Proteome of Streptococcus pyogenes SF370 wild type, yebC deletion and complemented strains in logarithmic and stationary growth (rows 1–222 of 445)

Streptococcus pyogenes (group A Streptococcus, strain SF370) was grown in THY broth and harvested at mid-logarithmic and early stationary phase as wild type, a yebC deletion mutant, and the deletion mutant complemented with yebC. YebC is a widely conserved protein long annotated as a probable transcriptional regulator. This study instead found that it binds 23S rRNA near the peptidyl-transferase centre and acts as a translation factor. It helps ribosomes translate proline-rich motifs, so its loss increases ribosome pausing at such stretches. Whole-cell protein levels were compared across the three strains in both growth phases.

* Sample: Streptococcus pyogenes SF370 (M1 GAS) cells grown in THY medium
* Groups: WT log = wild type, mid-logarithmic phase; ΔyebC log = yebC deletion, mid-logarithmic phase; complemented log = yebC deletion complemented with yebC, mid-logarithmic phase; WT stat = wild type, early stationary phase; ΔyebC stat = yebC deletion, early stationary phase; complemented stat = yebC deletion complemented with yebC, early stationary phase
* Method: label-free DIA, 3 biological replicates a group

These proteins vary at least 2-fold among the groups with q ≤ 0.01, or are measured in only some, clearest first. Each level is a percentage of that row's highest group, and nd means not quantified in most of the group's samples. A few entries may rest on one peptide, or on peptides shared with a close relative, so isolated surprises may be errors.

Gene	Protein id	Protein name	WT log	ΔyebC log	complemented log	WT stat	ΔyebC stat	complemented stat
SPy_0316	P67188	Probable transcriptional regulatory protein SPy_0316/M5005_Spy0269	100	<1	53	93	<1	56
M5005_Spy1772	Q99XR4	Glutamate formimidoyltransferase	<1	<1	<1	87	43	100
SPy_1110	SPy_1110	Malic enzyme ((S)-malate:NAD+ oxidoreductase (Decarboxylating))	1	3	<1	50	100	53
fhs2	Q99XR2	Formate--tetrahydrofolate ligase 2	<1	1	1	78	38	100
malP	SPy_1109		<1	3	2	49	100	65
hutH	P58083	Histidine ammonia-lyase	2	3	3	80	55	100
sagB	SPy_0739		<1	<1	1	66	53	100
lacF	SPy_1918		<1	<1	4	100	59	78
lacG	Q99Y18	6-phospho-beta-galactosidase	6	2	6	85	29	100
sagH	SPy_0745		2	6	3	65	100	76
SPy_0178	SPy_0178	L-ribulose-5-phosphate 3-epimerase	<1	3	1	100	68	93
thyA	P67051	Thymidylate synthase	87	100	89	3	8	5
trmB	P67504	tRNA (guanine-N(7)-)-methyltransferase	58	100	60	3	5	2
SPy_1277	SPy_1277	PhnA protein	79	100	80	1	3	1
lacA1	Q99YH1	Galactose-6-phosphate isomerase subunit LacA 1	3	7	4	70	100	66
SPy_1039	SPy_1039	Acetyltransferase GNAT Family	72	100	75	4	5	5
trhO	P67332	tRNA uridine(34) hydroxylase	94	90	100	5	11	7
SPy_0252	SPy_0252	Sugar transporter sugar binding lipoprotein	4	5	3	58	100	58
SPy_1711	SPy_1711	PTS system, enzyme IIA component	7	4	8	96	100	84
hutI	P58080	Imidazolonepropionase	2	1	3	78	49	100
SPy_0177	SPy_0177	3-hexulose-6-phosphate synthase	6	8	5	86	86	100
lacC	Q99Y14	Tagatose-6-phosphate kinase	3	2	3	89	99	100
SPy_1710	SPy_1710	PTS system, enzyme IIB component	4	5	6	93	72	100
SPy_1709	SPy_1709	PTS system, enzyme IIC component	4	7	6	77	100	77
ska	P10520	Streptokinase A	6	100	32	2	11	1
SPy_0176	SPy_0176	Ascorbate-specific PTS system EIIA component	1	1	4	100	61	100
SPy_0741	SPy_0741	YcaO domain-containing protein	5	16	9	77	96	100
SPy_2063	SPy_2063	Pseudouridine synthase	100	89	86	2	11	6
SPy_1947	SPy_1947	Transaldolase	4	8	6	47	100	64
lacE	SPy_1917		8	9	9	100	78	92
SPy_0726	SPy_0726	Uncharacterized protein	95	100	86	nd	7	3
hutU	SPy_2082		5	4	4	81	43	100
oadA	SPy_1191		8	7	8	65	100	54
lacB2	Q99Y13	Galactose-6-phosphate isomerase subunit LacB 2	7	7	8	100	87	94
SPy_1542	SPy_1542	Xaa-His dipeptidase	9	14	11	87	100	89
SPy_1494	SPy_1494	Uncharacterized protein	49	90	66	2	100	9
lacA2	Q99Y12	Galactose-6-phosphate isomerase subunit LacA 2	7	8	9	100	84	91
SPy_1127	SPy_1127	Pseudouridine synthase	100	86	90	6	3	6
SPy_0357	SPy_0357	HD domain-containing protein	9	5	7	93	36	100
SPy_2097	SPy_2097	PTS system sucrose-specific EIIBCA component	8	10	8	76	100	83
malX	SPy_1306		7	11	10	80	100	99
nanH	SPy_0257		8	9	7	75	100	81
lacB1	Q99YH2	Galactose-6-phosphate isomerase subunit LacB 1	6	7	6	77	100	89
SPy_0175	SPy_0175	PTS EIIB type-2 domain-containing protein	5	3	5	100	61	93
arcC	SPy_1541		12	18	14	84	100	85
SPy_1339	SPy_1339	Fluoroacetyl-CoA-specific thioesterase-like domain-containing protein	9	12	9	72	100	79
abiR	SPy_0035		87	100	80	4	16	9
SPy_1180	SPy_1180	Mg2+/citrate complex transporter	5	5	8	98	96	100
gabD	SPy_1067		12	13	10	95	91	100
adhA	SPy_0044		7	11	7	90	100	91
SPy_1060	SPy_1060	Phospotransferase system (PTS), enzyme II component D	9	14	8	81	100	91
lacD2	P63705	Tagatose 1,6-diphosphate aldolase 2	7	7	9	94	76	100
lacD1	P63703	Tagatose 1,6-diphosphate aldolase 1	5	6	6	72	100	85
SPy_1986	SPy_1986	PTS system, enzyme II, A component	12	9	9	86	80	100
hasB	P0C0F5	UDP-glucose 6-dehydrogenase	44	100	74	7	5	9
SPy_0746	SPy_0746	ABC transporter (ATP-binding protein)	7	16	14	68	100	89
arcA	P0C0B4	Arginine deiminase	12	10	13	100	47	100
SPy_0210	SPy_0210	Transglutaminase-like domain-containing protein	69	61	100	2	5	2
speI	SPy_1007		100	87	67	3	4	5
asnB	SPy_1782		99	81	100	14	10	16
SPy_0130	SPy_0130	Streptococcal pilin isopeptide linkage domain-containing protein	60	73	100	7	12	13
glpK	Q99YI7	Glycerol kinase	6	10	7	89	100	89
SPy_1154	SPy_1154	Sortase	86	84	100	6	17	7
tal	P66959	Probable transaldolase	12	20	16	86	73	100
speC	P0C0I5	Exotoxin type C	79	65	100	10	19	10
SPy_1543	SPy_1543	Arginine/ornithine antiporter	11	17	13	94	100	87
SPy_1950	SPy_1950	PTS EIIB type-2 domain-containing protein	6	13	8	72	100	73
citE	SPy_1188		11	13	13	75	100	88
SPy_1156	SPy_1156	Uncharacterized protein	3	<1	3	38	50	100
malA	Q99ZB6	Maltodextrose utilization protein MalA	8	7	8	75	84	100
sagC	SPy_0740		12	21	16	73	100	80
arcB	P0C0D0	Ornithine carbamoyltransferase, catabolic	15	22	13	100	96	98
SPy_0182	SPy_0182	Metallo-beta-lactamase domain-containing protein	9	11	9	100	56	94
glpO	Q99YI8	Alpha-glycerophosphate oxidase	10	12	10	94	99	100
SPy_2091	SPy_2091	Regulatory protein	2	nd	nd	44	100	36
SPy_0604	SPy_0604	Transcobalamin-like C-terminal domain-containing protein	100	72	84	8	21	6
malD	SPy_1299		3	11	3	87	100	81
SPy_1290	SPy_1290	Lipoprotein	100	81	67	5	15	5
SPy_0469	SPy_0469	42 kDa protein	89	88	100	4	37	14
dexS	SPy_2096		14	16	12	90	92	100
SPy_0744	SPy_0744	ABC transporter (ATP-binding protein)	11	16	13	76	100	84
agaD	SPy_0629		9	8	9	94	55	100
dacA	SPy_0292		60	100	94	6	29	9
SPy_0362	Q9A1B6	dITP/XTP pyrophosphatase	89	100	94	15	15	16
SPy_1058	SPy_1058	Phosphotransferase system (PTS), enzyme II component B	18	20	16	83	100	79
purC	Q9A1Z3	Phosphoribosylaminoimidazole-succinocarboxamide synthase	100	67	98	23	5	17
mutR	SPy_0496		91	34	100	7	6	6
SPy_1113	SPy_1113	Class B acid phosphatase	15	25	16	39	100	48
SPy_1119	SPy_1119	Uncharacterized protein	100	65	83	41	7	18
SPy_0242	SPy_0242	Histidine kinase, possibly involved in competence	38	100	54	4	43	5
SPy_1294	SPy_1294	Maltose/maltodextrin-binding protein	25	17	28	92	38	100
citF	SPy_1189		17	18	17	100	92	94
SPy_2051	SPy_2051	PTS system, enzyme IIB	10	9	10	80	100	91
SPy_0887	SPy_0887	Virulence factor relevant regulator	67	100	61	5	51	8
bglA.2	SPy_1328		13	21	20	87	100	98
mf	SPy_2043		9	30	14	70	100	74
SPy_0747	SPy_0747	Endonuclease/exonuclease/phosphatase domain-containing protein	76	100	93	15	86	19
SPy_1503	SPy_1503	Phosphoglucomutase	23	29	21	63	100	75
SPy_1401	SPy_1401	DUF3114 domain-containing protein	100	41	72	14	13	4
ruvB	Q9A1Y1	Holliday junction branch migration complex subunit RuvB	78	99	100	22	20	20
SPy_0470	SPy_0470	67 kDa Myosin-crossreactive streptococcal antigen	28	28	23	83	100	79
amyB	SPy_1304		14	25	20	100	96	97
SPy_1592	SPy_1592	ABC transporter substrate binding lipoprotein	11	12	10	80	100	82
SPy_1106	SPy_1106	Transcriptional regulatory protein	7	3	nd	17	100	24
nanE	P65522	Putative N-acetylmannosamine-6-phosphate 2-epimerase	nd	2	2	100	20	41
SPy_1248	P67363	UPF0223 protein SPy_1248/M5005_Spy0958	64	100	76	18	54	14
citD	Q99ZK9	Citrate lyase acyl carrier protein	12	15	15	89	100	74
SPy_0369	SPy_0369	Pseudouridine synthase	91	100	94	21	86	17
amiC	SPy_0902		67	100	82	15	17	17
SPy_1093	SPy_1093	serine-type D-Ala-D-Ala carboxypeptidase	77	78	100	12	37	13
malC	SPy_1301		4	10	8	57	100	90
SPy_0174	SPy_0174	Ascorbate-specific PTS system EIIC component	nd	nd	7	96	88	100
SPy_1939	SPy_1939	Uncharacterized protein	86	94	100	23	33	22
isp2	SPy_1801		50	100	69	15	58	22
SPy_0140	SPy_0140	acetyl-CoA C-acetyltransferase	11	15	15	100	63	100
SPy_0743	SPy_0743	Streptolysin S biosynthesis protein	14	22	14	63	100	91
araD	SPy_0179		7	13	8	100	79	79
rnhB	Q99ZM6	Ribonuclease HII	83	100	60	4	11	9
copY	SPy_1717		15	15	21	70	92	100
salX	SPy_1912		11	15	9	100	95	89
SPy_1057	SPy_1057	PTS EIIA type-4 domain-containing protein	19	27	24	89	100	80
SPy_0039	SPy_0039	protein-tyrosine-phosphatase	100	70	87	17	15	16
ugl	Q9A0T3	Unsaturated chondroitin disaccharide hydrolase	17	7	18	100	61	65
SPy_0827	SPy_0827	Pseudouridine synthase	91	86	100	15	21	15
SPy_1237	SPy_1237	Response regulator	26	24	29	100	39	89
SPy_0865	Q9A0A6	DegV domain-containing protein SPy_0865/M5005_Spy0672	79	100	97	27	24	34
speJ	SPy_0436		45	100	54	6	13	9
lacR.1	SPy_1712		25	38	26	90	100	90
argR1	Q99YT5	Arginine regulator	26	33	31	80	100	91
SPy_1059	SPy_1059	Phospotransferase system (PTS), enzyme II, component C	10	13	11	71	84	100
SPy_1016	SPy_1016	ABC transporter substrate-binding protein	100	86	97	13	40	29
SPy_2009	SPy_2009	Gram-positive cocci surface proteins LPxTG domain-containing protein	43	48	100	2	nd	3
SPy_1734	SPy_1734	N-acetyltransferase domain-containing protein	100	57	93	25	16	24
SPy_0012	SPy_0012	Beta-lactamase	93	99	100	11	41	15
SPy_1264	SPy_1264	Alkaline shock response membrane anchor protein AmaP	28	26	25	100	88	91
hemK	SPy_1142		86	100	96	22	14	24
purK	SPy_0034		100	29	87	nd	nd	5
pepDB	Q99XS1	Probable dipeptidase B	17	18	15	57	100	60
murD	P0C0D8	UDP-N-acetylmuramoylalanine--D-glutamate ligase	89	100	96	31	33	38
SPy_0238	SPy_0238	HTH DNA-binding protein	32	23	35	97	76	100
SPy_1216	Q99ZI6	Protein-ADP-ribose hydrolase	100	74	81	5	11	23
folD	Q99YX2	Bifunctional protein FolD	100	66	71	33	18	37
SPy_0019	SPy_0019	Secreted protein	100	81	92	29	86	34
shr	Q99YA0	Streptococcal hemoprotein receptor	52	100	53	9	33	12
SPy_1535	SPy_1535	Ribose transport operon repressor	26	30	24	74	100	84
deaD2	SPy_1369		98	84	100	25	32	19
SPy_1157	SPy_1157	Uncharacterized protein	28	28	21	100	76	83
SPy_1937	SPy_1937	NYN domain-containing protein	74	100	63	18	44	40
dpr	SPy_1531		30	25	23	100	80	84
lmb	SPy_2007		15	14	23	100	67	70
hylA	SPy_1032		64	100	64	19	29	21
SPy_1131	SPy_1131	Na+ driven multidrug efflux pump	94	58	100	11	9	9
dnaQ	SPy_1864		17	100	28	nd	3	nd
SPy_0190	SPy_0190	ParB-like N-terminal domain-containing protein	100	82	83	24	17	27
opuABC	SPy_0184		38	21	31	89	61	100
udp	SPy_1869		31	39	34	95	74	100
SPy_1424	SPy_1424	Formate dehydrogenase	14	29	21	67	100	100
pepDA	Q9A0M0	Probable dipeptidase A	47	100	57	35	57	44
SPy_1340	SPy_1340	Major facilitator superfamily (MFS) profile domain-containing protein	4	29	8	21	100	35
SPy_1506	SPy_1506	Amino acid ABC transporter (ATP-binding protein)	83	81	100	28	8	32
nrdD	SPy_2110		90	100	90	35	40	38
SPy_0477	SPy_0477	Nudix hydrolase domain-containing protein	100	87	64	17	33	25
uvrB	Q99ZA5	UvrABC system protein B	100	73	96	53	29	51
gldA	SPy_2047		50	33	44	100	76	88
SPy_0808	SPy_0808	Methyltransferase	69	100	98	20	43	25
SPy_1693	SPy_1693	Reductase / dehydrogenase	34	39	32	100	97	91
SPy_1215	SPy_1215	Deacetylase sirtuin-type domain-containing protein	98	100	88	24	27	30
SPy_1572	SPy_1572	Aldose 1-epimerase	100	88	62	22	22	16
mf3	SPy_1436		7	61	11	4	100	29
amyA	SPy_1302		22	24	26	31	100	44
accC	SPy_1745		93	95	100	52	29	54
SPy_0600	SPy_0600	Thiamine transporter	100	97	90	15	nd	28
queA	Q99Z49	S-adenosylmethionine:tRNA ribosyltransferase-isomerase	97	100	90	37	31	34
SPy_1515	SPy_1515	RNA-binding S4 domain-containing protein	80	96	100	13	23	24
pfl	SPy_1849		42	45	36	91	100	88
SPy_0181	SPy_0181	Transcriptional regulator	65	100	67	18	29	21
engB	Q9A088	Probable GTP-binding protein EngB	87	100	92	40	59	35
sdhB	SPy_2189		71	100	77	33	41	36
SPy_2029	SPy_2029	ABC transporter (ATP-binding protein)	24	21	15	79	27	100
SPy_1613	SPy_1613		31	33	29	94	100	98
uvrC	Q99ZU3	UvrABC system protein C	100	67	85	23	49	28
glgP	SPy_1291		29	36	33	83	76	100
mecA	P60187	Adapter protein MecA	89	69	100	25	30	31
SPy_1496	SPy_1496		45	30	43	93	53	100
SPy_0339	SPy_0339	Replicative helicase loading/DNA remodeling protein DnaB N-terminal winged helix domain-containing protein	94	100	96	22	41	26
SPy_1604	SPy_1604	Glycoside hydrolase family 38 central domain-containing protein	37	47	37	97	95	100
SPy_2026	SPy_2026	histidine kinase	44	16	36	99	44	100
SPy_1202	SPy_1202	Transcription regulator, GntR family	72	61	100	22	39	9
grab	SPy_1357		90	100	97	20	15	15
malG	SPy_1296		18	29	32	76	61	100
SPy_0145	SPy_0145	Translation initiation inhibitor	84	42	86	100	24	62
SPy_2031	SPy_2031	ABC transporter (ATP-binding protein)	42	25	33	100	29	80
SPy_0255	SPy_0255	Probable sugar transport protein (Permease)	nd	nd	11	45	100	67
obg	Q99Z94	GTPase Obg	66	100	70	37	60	41
SPy_0778	SPy_0778	ABC transporter (Substrate-binding protein)	93	94	100	28	64	31
fps	SPy_1498		100	53	74	41	18	46
mf2	SPy_0712		86	63	100	6	47	36
SPy_1260	SPy_1260	Stress response regulator gls24 homolog	40	43	36	98	100	96
prsA2	P60812	Foldase protein PrsA 2	62	34	56	92	100	81
srtR	SPy_1081		100	85	97	27	29	36
agaV	SPy_0631		26	25	24	78	89	100
ccpA	SPy_0514		38	46	39	83	100	97
SPy_1866	SPy_1866	Uncharacterized protein	79	100	84	23	29	20
SPy_2107	SPy_2107	Oxidoreductase	100	93	93	27	45	24
srtE	SPy_1086		36	56	36	85	100	96
ftsH	SPy_0015		68	41	63	100	66	96
bglA	SPy_0574		57	100	94	18	26	33
aspC	SPy_0650		98	94	100	51	38	49
SPy_0128	Q9A1S2	Pilin	73	71	100	54	35	82
SPy_1366	SPy_1366	PrsW family intramembrane metalloprotease	100	36	27	25	10	22
rimM	P58183	Ribosome maturation factor RimM	100	88	98	39	48	40
SPy_1596	SPy_1596	Transcriptional regulator	26	25	37	82	95	100
SPy_1012	SPy_1012	TPR-repeat-containing protein	100	73	91	65	31	64
SPy_1519	SPy_1519	Pyridoxal phosphate homeostasis protein	100	81	83	15	24	19
SPy_1257	SPy_1257	ABC transporter (ATP-binding protein)	89	67	100	39	22	27
SPy_0464	SPy_0464	S1 motif domain-containing protein	83	100	97	29	58	30
SPy_1262	Q99ZE5	Stress response regulator gls24 homolog	41	40	37	100	77	85
dyr	SPy_0883		100	73	81	33	30	34
punA	SPy_0892		38	39	38	90	100	88
murF	SPy_1420		100	86	69	50	30	38
deoD2	SPy_0894		43	52	48	82	100	88
SPy_2087	SPy_2087	HutD family protein	14	25	22	100	47	100

SPy_0316, the YebC-family protein annotated as a probable transcriptional regulator, was not detected in the deletion strain at either phase and returned at roughly half the wild-type level in the complemented strain. Most of the strongest differences follow growth phase rather than genotype: the lactose and tagatose-6-phosphate pathway (lacA1, lacC, lacE, lacF, lacG), histidine utilization (hutH, hutI) and streptolysin S biosynthesis (sagB, sagH) rise in stationary phase, while thymidylate synthase and tRNA-modifying enzymes are higher in logarithmic growth. Streptokinase A stands out as higher in the deletion strain during logarithmic growth, with only partial return to wild-type levels on complementation.